== Human serum small molecules across a race-walking session and recovery (positive-mode LC-MS) ==

Male student race walkers gave serum at four points: fasting before a morning race walk, immediately after it, three hours into recovery in the early afternoon, and fasting the next morning, 22 hours after exercise. Serum was extracted with methanol and profiled by untargeted reversed-phase LC-MS in positive ionisation mode. Endurance exercise raises fatty acid oxidation and ATP turnover. The first and last samples were both taken in the fasted morning, while the 3-hour sample was taken in the afternoon.

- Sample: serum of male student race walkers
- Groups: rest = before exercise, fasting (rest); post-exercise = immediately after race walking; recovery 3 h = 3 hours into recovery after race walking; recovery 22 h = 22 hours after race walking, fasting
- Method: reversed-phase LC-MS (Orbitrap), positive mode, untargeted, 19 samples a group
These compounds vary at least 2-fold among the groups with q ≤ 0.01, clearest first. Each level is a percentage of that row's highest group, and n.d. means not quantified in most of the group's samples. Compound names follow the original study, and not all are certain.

{"name": "Xanthine", "rest": 38, "post-exercise": 100, "recovery 3 h": 24, "recovery 22 h": 41}
{"name": "CAR 16:2", "rest": 23, "post-exercise": 100, "recovery 3 h": 21, "recovery 22 h": 26}
{"name": "CAR 16:1", "rest": 39, "post-exercise": 100, "recovery 3 h": 32, "recovery 22 h": 40}
{"name": "Gly-Glu", "rest": 23, "post-exercise": 59, "recovery 3 h": 100, "recovery 22 h": 17}
{"name": "Asp-Ile", "rest": 39, "post-exercise": 79, "recovery 3 h": 100, "recovery 22 h": 23}
{"name": "CAR 9:0", "rest": 46, "post-exercise": 100, "recovery 3 h": 24, "recovery 22 h": 33}
{"name": "CAR 14:0", "rest": 39, "post-exercise": 100, "recovery 3 h": 35, "recovery 22 h": 30}
{"name": "Asp-Phe", "rest": 36, "post-exercise": 100, "recovery 3 h": 64, "recovery 22 h": 26}
{"name": "Kynurenic acid", "rest": 44, "post-exercise": 100, "recovery 3 h": 49, "recovery 22 h": 38}
{"name": "Aspartyl-Leucine", "rest": 62, "post-exercise": 95, "recovery 3 h": 100, "recovery 22 h": 32}
{"name": "CAR 14:1", "rest": 33, "post-exercise": 100, "recovery 3 h": 38, "recovery 22 h": 38}
{"name": "Sphinganine", "rest": 44, "post-exercise": 100, "recovery 3 h": 62, "recovery 22 h": 42}
{"name": "CAR 18:3", "rest": 29, "post-exercise": 100, "recovery 3 h": 16, "recovery 22 h": 29}
{"name": "Trigonelline", "rest": 30, "post-exercise": 40, "recovery 3 h": 100, "recovery 22 h": 26}
{"name": "CAR 11:0", "rest": 67, "post-exercise": 100, "recovery 3 h": 27, "recovery 22 h": 48}
{"name": "CAR 14:2", "rest": 33, "post-exercise": 100, "recovery 3 h": 35, "recovery 22 h": 38}
{"name": "CAR 12:1", "rest": 31, "post-exercise": 100, "recovery 3 h": 33, "recovery 22 h": 34}
{"name": "Cortisol", "rest": 93, "post-exercise": 92, "recovery 3 h": 44, "recovery 22 h": 100}
{"name": "CAR 12:0", "rest": 40, "post-exercise": 100, "recovery 3 h": 48, "recovery 22 h": 43}
{"name": "Hypoxanthine", "rest": 54, "post-exercise": 100, "recovery 3 h": 42, "recovery 22 h": 46}
{"name": "Pantothenol", "rest": 44, "post-exercise": 37, "recovery 3 h": 39, "recovery 22 h": 100}
{"name": "Hippuric acid", "rest": 47, "post-exercise": 50, "recovery 3 h": 18, "recovery 22 h": 100}
{"name": "His-Trp", "rest": 26, "post-exercise": 100, "recovery 3 h": 64, "recovery 22 h": 47}
{"name": "N6,N6,N6-Trimethyllysine", "rest": 50, "post-exercise": 61, "recovery 3 h": 100, "recovery 22 h": 43}
{"name": "1-Methylnicotinamide", "rest": 85, "post-exercise": 70, "recovery 3 h": 43, "recovery 22 h": 100}
{"name": "Hematoporphyrin", "rest": 91, "post-exercise": 100, "recovery 3 h": 41, "recovery 22 h": 61}
{"name": "2-Oxoarginine", "rest": 35, "post-exercise": 100, "recovery 3 h": 100, "recovery 22 h": 49}

Medium- and long-chain acylcarnitines peak immediately after exercise, as do xanthine and hypoxanthine, fitting increased fatty acid oxidation and purine breakdown during prolonged effort. Cortisol is high in both fasted morning samples and lowest in the afternoon, consistent with its daily rhythm. Trigonelline and hippuric acid are largely dietary, so their peaks probably reflect meals rather than the exercise itself.